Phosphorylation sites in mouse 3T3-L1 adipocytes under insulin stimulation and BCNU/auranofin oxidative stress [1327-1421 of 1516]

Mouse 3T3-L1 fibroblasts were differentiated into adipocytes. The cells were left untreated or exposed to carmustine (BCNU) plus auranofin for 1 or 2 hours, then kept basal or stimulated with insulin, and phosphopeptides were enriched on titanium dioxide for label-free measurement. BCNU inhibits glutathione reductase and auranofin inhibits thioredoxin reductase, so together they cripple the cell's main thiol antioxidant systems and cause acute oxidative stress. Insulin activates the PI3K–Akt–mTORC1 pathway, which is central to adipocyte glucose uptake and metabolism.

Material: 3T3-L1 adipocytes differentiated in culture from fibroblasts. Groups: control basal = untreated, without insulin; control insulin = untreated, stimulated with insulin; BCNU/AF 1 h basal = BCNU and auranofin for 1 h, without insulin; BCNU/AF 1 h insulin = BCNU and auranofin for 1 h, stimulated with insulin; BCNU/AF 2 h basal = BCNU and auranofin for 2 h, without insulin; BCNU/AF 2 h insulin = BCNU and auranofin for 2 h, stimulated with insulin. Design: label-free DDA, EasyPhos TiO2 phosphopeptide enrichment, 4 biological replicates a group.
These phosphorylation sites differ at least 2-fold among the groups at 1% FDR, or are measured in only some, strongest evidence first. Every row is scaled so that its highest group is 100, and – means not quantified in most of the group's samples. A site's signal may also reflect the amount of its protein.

- Foxk1 S458 (Forkhead box protein K1) [P42128]: control basal = 88, control insulin = 45, BCNU/AF 1 h basal = 91, BCNU/AF 1 h insulin = 59, BCNU/AF 2 h basal = 100, BCNU/AF 2 h insulin = 87
- Eif4b S219 (Eukaryotic translation initiation factor 4B) [Q8BGD9]: control basal = 45, control insulin = 100, BCNU/AF 1 h basal = 44, BCNU/AF 1 h insulin = 98, BCNU/AF 2 h basal = 51, BCNU/AF 2 h insulin = 79
- Specc1 S847 (Cytospin-B) [Q5SXY1]: control basal = 35, control insulin = 71, BCNU/AF 1 h basal = –, BCNU/AF 1 h insulin = 75, BCNU/AF 2 h basal = –, BCNU/AF 2 h insulin = 100
- Atxn2l S499 (Ataxin-2-like protein) [Q7TQH0]: control basal = 48, control insulin = –, BCNU/AF 1 h basal = 47, BCNU/AF 1 h insulin = 92, BCNU/AF 2 h basal = 37, BCNU/AF 2 h insulin = 100
- Sipa1l2 S1082 (Signal-induced proliferation-associated 1-like protein 2) [Q80TE4]: control basal = 76, control insulin = 100, BCNU/AF 1 h basal = 81, BCNU/AF 1 h insulin = 87, BCNU/AF 2 h basal = 46, BCNU/AF 2 h insulin = 47
- Ankrd44 S983 (Serine/threonine-protein phosphatase 6 regulatory ankyrin repeat subunit B) [B2RXR6]: control basal = 41, control insulin = 67, BCNU/AF 1 h basal = 42, BCNU/AF 1 h insulin = 74, BCNU/AF 2 h basal = 42, BCNU/AF 2 h insulin = 100
- Kif3a S689 (Kinesin-like protein KIF3A) [P28741]: control basal = 61, control insulin = 35, BCNU/AF 1 h basal = 100, BCNU/AF 1 h insulin = 56, BCNU/AF 2 h basal = 71, BCNU/AF 2 h insulin = 85
- Rbm33 S1032 (RNA-binding protein 33) [Q9CXK9]: control basal = 38, control insulin = 100, BCNU/AF 1 h basal = 56, BCNU/AF 1 h insulin = 92, BCNU/AF 2 h basal = 65, BCNU/AF 2 h insulin = 88
- Dmxl1 S572 (DmX-like protein 1) [Q6PNC0]: control basal = 80, control insulin = 39, BCNU/AF 1 h basal = 79, BCNU/AF 1 h insulin = 47, BCNU/AF 2 h basal = 100, BCNU/AF 2 h insulin = 85
- Xpo6 S598 and/or S611 (Exportin-6) [Q924Z6]: control basal = 100, control insulin = 42, BCNU/AF 1 h basal = –, BCNU/AF 1 h insulin = 74, BCNU/AF 2 h basal = 71, BCNU/AF 2 h insulin = –
- Slc20a2 S324 (Sodium-dependent phosphate transporter 2) [Q80UP8]: control basal = –, control insulin = 34, BCNU/AF 1 h basal = –, BCNU/AF 1 h insulin = 53, BCNU/AF 2 h basal = –, BCNU/AF 2 h insulin = 100
- Esyt2 S662 (Extended synaptotagmin-2) [Q3TZZ7]: control basal = 81, control insulin = 47, BCNU/AF 1 h basal = 92, BCNU/AF 1 h insulin = 51, BCNU/AF 2 h basal = 100, BCNU/AF 2 h insulin = 40
- Marcks S122 (Myristoylated alanine-rich C-kinase substrate) [P26645]: control basal = 100, control insulin = 71, BCNU/AF 1 h basal = 55, BCNU/AF 1 h insulin = 55, BCNU/AF 2 h basal = 54, BCNU/AF 2 h insulin = 44
- Wtip S29 (Wilms tumor protein 1-interacting protein) [Q7TQJ8]: control basal = 100, control insulin = 62, BCNU/AF 1 h basal = 55, BCNU/AF 1 h insulin = 83, BCNU/AF 2 h basal = 37, BCNU/AF 2 h insulin = –
- 5031439G07Rik T336 (RIKEN cDNA 5031439G07 gene) [B1APX2]: control basal = 45, control insulin = 54, BCNU/AF 1 h basal = –, BCNU/AF 1 h insulin = 61, BCNU/AF 2 h basal = 78, BCNU/AF 2 h insulin = 100
- Sh3pxd2a S812 (SH3 and PX domain-containing protein 2A) [O89032]: control basal = 99, control insulin = 40, BCNU/AF 1 h basal = 100, BCNU/AF 1 h insulin = 54, BCNU/AF 2 h basal = 96, BCNU/AF 2 h insulin = 44
- Morc2a S737 (ATPase MORC2A) [Q69ZX6]: control basal = –, control insulin = 80, BCNU/AF 1 h basal = –, BCNU/AF 1 h insulin = 82, BCNU/AF 2 h basal = 34, BCNU/AF 2 h insulin = 100
- Vmn1r210 S151 (Vomeronasal type-1 receptor) [Q8R274]: control basal = 100, control insulin = 50, BCNU/AF 1 h basal = 90, BCNU/AF 1 h insulin = 50, BCNU/AF 2 h basal = 82, BCNU/AF 2 h insulin = 45
- Larp1 S801 (La-related protein 1) [Q6ZQ58]: control basal = 41, control insulin = –, BCNU/AF 1 h basal = 52, BCNU/AF 1 h insulin = 80, BCNU/AF 2 h basal = 64, BCNU/AF 2 h insulin = 100
- Csnk1d T347 (Casein kinase I isoform delta) [Q9DC28]: control basal = 37, control insulin = 100, BCNU/AF 1 h basal = –, BCNU/AF 1 h insulin = 94, BCNU/AF 2 h basal = –, BCNU/AF 2 h insulin = –
- Ctdspl2 S9 (CTD small phosphatase-like protein 2) [Q8BG15]: control basal = –, control insulin = 67, BCNU/AF 1 h basal = –, BCNU/AF 1 h insulin = 64, BCNU/AF 2 h basal = 41, BCNU/AF 2 h insulin = 100
- Fam91a1 S671 (Protein FAM91A1) [Q3UVG3]: control basal = 49, control insulin = 89, BCNU/AF 1 h basal = 55, BCNU/AF 1 h insulin = 93, BCNU/AF 2 h basal = 54, BCNU/AF 2 h insulin = 100
- Rps6ka4 S721 (Ribosomal protein S6 kinase alpha-4) [Q9Z2B9]: control basal = –, control insulin = 35, BCNU/AF 1 h basal = –, BCNU/AF 1 h insulin = –, BCNU/AF 2 h basal = 66, BCNU/AF 2 h insulin = 100
- Ahnak S5393 (AHNAK nucleoprotein) [E9Q616]: control basal = 100, control insulin = 56, BCNU/AF 1 h basal = 87, BCNU/AF 1 h insulin = 63, BCNU/AF 2 h basal = 54, BCNU/AF 2 h insulin = 42
- Tasor S653 (Protein TASOR) [Q69ZR9]: control basal = 47, control insulin = 93, BCNU/AF 1 h basal = 89, BCNU/AF 1 h insulin = 100, BCNU/AF 2 h basal = 59, BCNU/AF 2 h insulin = 95
- Amotl1 S918 (Angiomotin-like protein 1) [Q9D4H4]: control basal = 100, control insulin = 52, BCNU/AF 1 h basal = 77, BCNU/AF 1 h insulin = 61, BCNU/AF 2 h basal = 58, BCNU/AF 2 h insulin = 37
- Phf2 S848 (Lysine-specific demethylase PHF2) [Q9WTU0]: control basal = 44, control insulin = 81, BCNU/AF 1 h basal = 38, BCNU/AF 1 h insulin = 83, BCNU/AF 2 h basal = 43, BCNU/AF 2 h insulin = 100
- Hnrnpa3 S116 (Heterogeneous nuclear ribonucleoprotein A3) [Q8BG05]: control basal = –, control insulin = 45, BCNU/AF 1 h basal = 58, BCNU/AF 1 h insulin = 50, BCNU/AF 2 h basal = 100, BCNU/AF 2 h insulin = 92
- Akap12 S489 (A-kinase anchor protein 12) [Q9WTQ5]: control basal = 100, control insulin = 62, BCNU/AF 1 h basal = 78, BCNU/AF 1 h insulin = 53, BCNU/AF 2 h basal = 64, BCNU/AF 2 h insulin = 49
- Mob1a T35 (MOB kinase activator 1A) [Q921Y0]: control basal = 78, control insulin = 49, BCNU/AF 1 h basal = 76, BCNU/AF 1 h insulin = 63, BCNU/AF 2 h basal = 100, BCNU/AF 2 h insulin = 79
- Tle3 T328 (Transducin-like enhancer protein 3) [Q08122]: control basal = 98, control insulin = 78, BCNU/AF 1 h basal = 100, BCNU/AF 1 h insulin = 87, BCNU/AF 2 h basal = 72, BCNU/AF 2 h insulin = 48
- Frmd8 S24 (FERM domain-containing protein 8) [Q3UFK8]: control basal = 58, control insulin = 100, BCNU/AF 1 h basal = 52, BCNU/AF 1 h insulin = 84, BCNU/AF 2 h basal = 39, BCNU/AF 2 h insulin = –
- Cdc42ep3 S108 (Cdc42 effector protein 3) [Q9CQC5]: control basal = 55, control insulin = 46, BCNU/AF 1 h basal = 58, BCNU/AF 1 h insulin = 71, BCNU/AF 2 h basal = 91, BCNU/AF 2 h insulin = 100
- Zfc3h1 S356 (Zinc finger, C3H1-type containing) [B2RT41]: control basal = –, control insulin = 72, BCNU/AF 1 h basal = –, BCNU/AF 1 h insulin = 75, BCNU/AF 2 h basal = 44, BCNU/AF 2 h insulin = 100
- Braf S135 (Serine/threonine-protein kinase B-raf) [P28028]: control basal = 38, control insulin = 80, BCNU/AF 1 h basal = 39, BCNU/AF 1 h insulin = 83, BCNU/AF 2 h basal = 45, BCNU/AF 2 h insulin = 100
- Phldb1 S51 (Pleckstrin homology-like domain family B member 1) [Q6PDH0]: control basal = 49, control insulin = 100, BCNU/AF 1 h basal = 63, BCNU/AF 1 h insulin = 94, BCNU/AF 2 h basal = 49, BCNU/AF 2 h insulin = 59
- Ralgapa2 S696 (Ral GTPase-activating protein subunit alpha-2) [A3KGS3]: control basal = 38, control insulin = 100, BCNU/AF 1 h basal = 39, BCNU/AF 1 h insulin = 96, BCNU/AF 2 h basal = 43, BCNU/AF 2 h insulin = 92
- Kifap3 S60 (Kinesin-associated protein 3) [P70188]: control basal = 39, control insulin = 40, BCNU/AF 1 h basal = 57, BCNU/AF 1 h insulin = 42, BCNU/AF 2 h basal = 100, BCNU/AF 2 h insulin = 95
- Med1 S588 (Mediator of RNA polymerase II transcription subunit 1) [Q925J9]: control basal = –, control insulin = 38, BCNU/AF 1 h basal = –, BCNU/AF 1 h insulin = 47, BCNU/AF 2 h basal = –, BCNU/AF 2 h insulin = 100
- Nipbl S350 (Nipped-B-like protein) [Q6KCD5]: control basal = 48, control insulin = 62, BCNU/AF 1 h basal = 45, BCNU/AF 1 h insulin = 63, BCNU/AF 2 h basal = 61, BCNU/AF 2 h insulin = 100
- Synj2 S1378 (Synaptojanin-2) [Q9D2G5]: control basal = 77, control insulin = 41, BCNU/AF 1 h basal = 95, BCNU/AF 1 h insulin = 44, BCNU/AF 2 h basal = 100, BCNU/AF 2 h insulin = 46
- Aak1 T672 (AP2-associated protein kinase 1) [Q3UHJ0]: control basal = –, control insulin = 97, BCNU/AF 1 h basal = 90, BCNU/AF 1 h insulin = 98, BCNU/AF 2 h basal = 38, BCNU/AF 2 h insulin = 100
- Dclk1 S330 (Serine/threonine-protein kinase DCLK1) [Q9JLM8]: control basal = 100, control insulin = 57, BCNU/AF 1 h basal = 64, BCNU/AF 1 h insulin = 46, BCNU/AF 2 h basal = 54, BCNU/AF 2 h insulin = 53
- Fryl T1960 (FRY like transcription coactivator) [F8VQ05]: control basal = 40, control insulin = 100, BCNU/AF 1 h basal = 39, BCNU/AF 1 h insulin = 94, BCNU/AF 2 h basal = 50, BCNU/AF 2 h insulin = 62
- Dpysl3 T509 (Dihydropyrimidinase-related protein 3) [Q62188]: control basal = 100, control insulin = 42, BCNU/AF 1 h basal = 80, BCNU/AF 1 h insulin = 50, BCNU/AF 2 h basal = 59, BCNU/AF 2 h insulin = 44
- Amotl1 S731 (Angiomotin-like protein 1) [Q9D4H4]: control basal = 100, control insulin = 64, BCNU/AF 1 h basal = 97, BCNU/AF 1 h insulin = 59, BCNU/AF 2 h basal = 71, BCNU/AF 2 h insulin = 50
- Slc35b1 T76 (Solute carrier family 35 member B1) [P97858]: control basal = 48, control insulin = 81, BCNU/AF 1 h basal = 66, BCNU/AF 1 h insulin = 100, BCNU/AF 2 h basal = 69, BCNU/AF 2 h insulin = 86
- Mlh1 S481 (DNA mismatch repair protein Mlh1) [Q9JK91]: control basal = 59, control insulin = 100, BCNU/AF 1 h basal = 47, BCNU/AF 1 h insulin = 100, BCNU/AF 2 h basal = 81, BCNU/AF 2 h insulin = 92
- Pdlim5 S137 (PDZ and LIM domain protein 5) [Q8CI51]: control basal = –, control insulin = 100, BCNU/AF 1 h basal = –, BCNU/AF 1 h insulin = 75, BCNU/AF 2 h basal = –, BCNU/AF 2 h insulin = 49
- Rab3il1 S169 (Guanine nucleotide exchange factor for Rab-3A) [Q8VDV3]: control basal = 43, control insulin = 65, BCNU/AF 1 h basal = 46, BCNU/AF 1 h insulin = 71, BCNU/AF 2 h basal = 57, BCNU/AF 2 h insulin = 100
- Szt2 S1641 (KICSTOR complex protein SZT2) [A2A9C3]: control basal = 42, control insulin = 91, BCNU/AF 1 h basal = 51, BCNU/AF 1 h insulin = 100, BCNU/AF 2 h basal = 54, BCNU/AF 2 h insulin = 85
- Myo18a S74 (Unconventional myosin-XVIIIa) [Q9JMH9]: control basal = 100, control insulin = 56, BCNU/AF 1 h basal = 74, BCNU/AF 1 h insulin = 58, BCNU/AF 2 h basal = 66, BCNU/AF 2 h insulin = 42
- Sik2 S358 (Serine/threonine-protein kinase SIK2) [Q8CFH6]: control basal = 67, control insulin = 53, BCNU/AF 1 h basal = 82, BCNU/AF 1 h insulin = 47, BCNU/AF 2 h basal = 100, BCNU/AF 2 h insulin = 73
- Pdlim2 S134 (PDZ and LIM domain protein 2) [Q8R1G6]: control basal = 100, control insulin = 52, BCNU/AF 1 h basal = 49, BCNU/AF 1 h insulin = 47, BCNU/AF 2 h basal = 36, BCNU/AF 2 h insulin = 50
- Brd8 S268 (Bromodomain-containing protein 8) [Q8R3B7]: control basal = 36, control insulin = 75, BCNU/AF 1 h basal = 40, BCNU/AF 1 h insulin = 88, BCNU/AF 2 h basal = 41, BCNU/AF 2 h insulin = 100
- Srp14 S45 (Signal recognition particle 14 kDa protein) [P16254]: control basal = 86, control insulin = 58, BCNU/AF 1 h basal = 80, BCNU/AF 1 h insulin = 49, BCNU/AF 2 h basal = 100, BCNU/AF 2 h insulin = 78
- Stim1 S660 (Stromal interaction molecule 1) [P70302]: control basal = 100, control insulin = 61, BCNU/AF 1 h basal = 67, BCNU/AF 1 h insulin = 60, BCNU/AF 2 h basal = 42, BCNU/AF 2 h insulin = 46
- Sorbs1 S54 (Sorbin and SH3 domain-containing protein 1) [Q62417]: control basal = 68, control insulin = 47, BCNU/AF 1 h basal = 84, BCNU/AF 1 h insulin = 61, BCNU/AF 2 h basal = 100, BCNU/AF 2 h insulin = 74
- Gys1 S672 (Glycogen [starch] synthase, muscle) [Q9Z1E4]: control basal = 100, control insulin = 50, BCNU/AF 1 h basal = 61, BCNU/AF 1 h insulin = 44, BCNU/AF 2 h basal = 68, BCNU/AF 2 h insulin = 55
- Akap13 S1895 (A-kinase anchor protein 13) [E9Q394]: control basal = 100, control insulin = 81, BCNU/AF 1 h basal = 51, BCNU/AF 1 h insulin = 53, BCNU/AF 2 h basal = 41, BCNU/AF 2 h insulin = 39
- Stxbp5 S760 (Syntaxin-binding protein 5) [Q8K400]: control basal = 61, control insulin = –, BCNU/AF 1 h basal = 92, BCNU/AF 1 h insulin = 51, BCNU/AF 2 h basal = 100, BCNU/AF 2 h insulin = 38
- Svil S1181 (Supervillin) [Q8K4L3]: control basal = 38, control insulin = 65, BCNU/AF 1 h basal = 50, BCNU/AF 1 h insulin = 74, BCNU/AF 2 h basal = 52, BCNU/AF 2 h insulin = 100
- Triobp S1604 (TRIO and F-actin-binding protein) [Q99KW3]: control basal = 100, control insulin = 91, BCNU/AF 1 h basal = 58, BCNU/AF 1 h insulin = 74, BCNU/AF 2 h basal = 43, BCNU/AF 2 h insulin = 42
- Mff S146 (Mitochondrial fission factor) [Q6PCP5]: control basal = 77, control insulin = 50, BCNU/AF 1 h basal = 91, BCNU/AF 1 h insulin = 56, BCNU/AF 2 h basal = 100, BCNU/AF 2 h insulin = 71
- Mier1 S487 (Mesoderm induction early response protein 1) [Q5UAK0]: control basal = 46, control insulin = 94, BCNU/AF 1 h basal = 60, BCNU/AF 1 h insulin = 85, BCNU/AF 2 h basal = 69, BCNU/AF 2 h insulin = 100
- Efhd2 S74 (EF-hand domain-containing protein D2) [Q9D8Y0]: control basal = 68, control insulin = 100, BCNU/AF 1 h basal = 56, BCNU/AF 1 h insulin = 84, BCNU/AF 2 h basal = 46, BCNU/AF 2 h insulin = 77
- Atp11c S1123 (Phospholipid-transporting ATPase 11C) [Q9QZW0]: control basal = 65, control insulin = 39, BCNU/AF 1 h basal = 65, BCNU/AF 1 h insulin = 64, BCNU/AF 2 h basal = 100, BCNU/AF 2 h insulin = 98
- Bltp1 S1355 (Bridge-like lipid transfer protein family member 1) [A2AAE1]: control basal = 46, control insulin = 95, BCNU/AF 1 h basal = 65, BCNU/AF 1 h insulin = 100, BCNU/AF 2 h basal = 57, BCNU/AF 2 h insulin = 97
- Caskin2 S875 (Caskin-2) [Q8VHK1]: control basal = –, control insulin = 41, BCNU/AF 1 h basal = –, BCNU/AF 1 h insulin = 59, BCNU/AF 2 h basal = –, BCNU/AF 2 h insulin = 100
- Map4k4 S629 (Mitogen-activated protein kinase kinase kinase kinase 4) [P97820]: control basal = 100, control insulin = 64, BCNU/AF 1 h basal = 66, BCNU/AF 1 h insulin = 61, BCNU/AF 2 h basal = 40, BCNU/AF 2 h insulin = 38
- Prune2 S2850 (Protein prune homolog 2) [Q52KR3]: control basal = 100, control insulin = –, BCNU/AF 1 h basal = –, BCNU/AF 1 h insulin = 39, BCNU/AF 2 h basal = 77, BCNU/AF 2 h insulin = 43
- Pdzd2 S2363 (PDZ domain-containing protein 2) [E9Q1M1]: control basal = 46, control insulin = 53, BCNU/AF 1 h basal = 62, BCNU/AF 1 h insulin = 62, BCNU/AF 2 h basal = 100, BCNU/AF 2 h insulin = 79
- Map4 S914 (Microtubule-associated protein 4) [P27546]: control basal = 100, control insulin = 63, BCNU/AF 1 h basal = 68, BCNU/AF 1 h insulin = 65, BCNU/AF 2 h basal = 49, BCNU/AF 2 h insulin = 46
- Larp1 S302 (La-related protein 1) [Q6ZQ58]: control basal = 100, control insulin = 59, BCNU/AF 1 h basal = 90, BCNU/AF 1 h insulin = 47, BCNU/AF 2 h basal = 81, BCNU/AF 2 h insulin = 49
- Mknk2 S220 (MAP kinase-interacting serine/threonine-protein kinase 2) [Q8CDB0]: control basal = –, control insulin = 45, BCNU/AF 1 h basal = –, BCNU/AF 1 h insulin = 47, BCNU/AF 2 h basal = 45, BCNU/AF 2 h insulin = 100
- Rad23a S92 (UV excision repair protein RAD23 homolog A) [P54726]: control basal = 47, control insulin = 88, BCNU/AF 1 h basal = 59, BCNU/AF 1 h insulin = 92, BCNU/AF 2 h basal = 70, BCNU/AF 2 h insulin = 100
- Htatsf1 S388 (17S U2 SnRNP complex component HTATSF1) [Q8BGC0]: control basal = 46, control insulin = 50, BCNU/AF 1 h basal = 69, BCNU/AF 1 h insulin = 48, BCNU/AF 2 h basal = 100, BCNU/AF 2 h insulin = 81
- Myo9a S1583 (Unconventional myosin-IXa) [Q8C170]: control basal = 44, control insulin = 100, BCNU/AF 1 h basal = 40, BCNU/AF 1 h insulin = 100, BCNU/AF 2 h basal = –, BCNU/AF 2 h insulin = 95
- S100a13 S32 (Protein S100-A13) [P97352]: control basal = 77, control insulin = 56, BCNU/AF 1 h basal = 86, BCNU/AF 1 h insulin = 48, BCNU/AF 2 h basal = 100, BCNU/AF 2 h insulin = 70
- Vim S430 (Vimentin) [P20152]: control basal = 100, control insulin = 49, BCNU/AF 1 h basal = 87, BCNU/AF 1 h insulin = 60, BCNU/AF 2 h basal = 64, BCNU/AF 2 h insulin = 48
- Hapstr1 S202 (HUWE1-associated protein modifying stress responses) [Q14AM7]: control basal = 39, control insulin = 81, BCNU/AF 1 h basal = 79, BCNU/AF 1 h insulin = 100, BCNU/AF 2 h basal = 65, BCNU/AF 2 h insulin = 87
- Gabpb2 S218 (GA-binding protein subunit beta-2) [P81069]: control basal = 73, control insulin = 98, BCNU/AF 1 h basal = 100, BCNU/AF 1 h insulin = 94, BCNU/AF 2 h basal = 53, BCNU/AF 2 h insulin = 45
- Pbrm1 S948 (Protein polybromo-1) [Q8BSQ9]: control basal = –, control insulin = 81, BCNU/AF 1 h basal = –, BCNU/AF 1 h insulin = 64, BCNU/AF 2 h basal = 49, BCNU/AF 2 h insulin = 100
- Eif4g2 T507 (Eukaryotic translation initiation factor 4 gamma 2) [Q62448]: control basal = 100, control insulin = 88, BCNU/AF 1 h basal = 77, BCNU/AF 1 h insulin = 89, BCNU/AF 2 h basal = 55, BCNU/AF 2 h insulin = 48
- Tcf20 S1550 (Transcription factor 20) [Q9EPQ8]: control basal = –, control insulin = 72, BCNU/AF 1 h basal = –, BCNU/AF 1 h insulin = 53, BCNU/AF 2 h basal = 38, BCNU/AF 2 h insulin = 100
- Zfhx4 S2706 (Zinc finger homeobox protein 4) [Q9JJN2]: control basal = –, control insulin = 69, BCNU/AF 1 h basal = 48, BCNU/AF 1 h insulin = 78, BCNU/AF 2 h basal = 40, BCNU/AF 2 h insulin = 100
- Dopey1 S1263 (Protein dopey-1) [H7BWZ9]: control basal = 61, control insulin = 91, BCNU/AF 1 h basal = 68, BCNU/AF 1 h insulin = 100, BCNU/AF 2 h basal = 47, BCNU/AF 2 h insulin = 74
- Pde3b S550 (cGMP-inhibited 3',5'-cyclic phosphodiesterase 3B) [Q61409]: control basal = –, control insulin = 100, BCNU/AF 1 h basal = –, BCNU/AF 1 h insulin = 57, BCNU/AF 2 h basal = –, BCNU/AF 2 h insulin = 49
- Rfx5 S535 and/or S538 (DNA-binding protein Rfx5) [Q9JL61]: control basal = –, control insulin = 57, BCNU/AF 1 h basal = –, BCNU/AF 1 h insulin = 46, BCNU/AF 2 h basal = –, BCNU/AF 2 h insulin = 100
- Bag3 S380 (BAG family molecular chaperone regulator 3) [Q9JLV1]: control basal = 72, control insulin = 79, BCNU/AF 1 h basal = 64, BCNU/AF 1 h insulin = 100, BCNU/AF 2 h basal = 40, BCNU/AF 2 h insulin = 74
- Svil S241 (Supervillin) [Q8K4L3]: control basal = 74, control insulin = 95, BCNU/AF 1 h basal = 38, BCNU/AF 1 h insulin = 79, BCNU/AF 2 h basal = 41, BCNU/AF 2 h insulin = 100
- Tns3 S894 (Tensin-3) [Q5SSZ5]: control basal = 100, control insulin = 42, BCNU/AF 1 h basal = 57, BCNU/AF 1 h insulin = 43, BCNU/AF 2 h basal = 76, BCNU/AF 2 h insulin = 71
- Clasp1 S778 (CLIP-associating protein 1) [Q80TV8]: control basal = 96, control insulin = 48, BCNU/AF 1 h basal = 91, BCNU/AF 1 h insulin = 66, BCNU/AF 2 h basal = 100, BCNU/AF 2 h insulin = 75
- Mff S131 (Mitochondrial fission factor) [Q6PCP5]: control basal = 47, control insulin = 90, BCNU/AF 1 h basal = 51, BCNU/AF 1 h insulin = 100, BCNU/AF 2 h basal = 55, BCNU/AF 2 h insulin = 86
- Pde3b S539 (cGMP-inhibited 3',5'-cyclic phosphodiesterase 3B) [Q61409]: control basal = –, control insulin = 100, BCNU/AF 1 h basal = –, BCNU/AF 1 h insulin = 76, BCNU/AF 2 h basal = –, BCNU/AF 2 h insulin = 48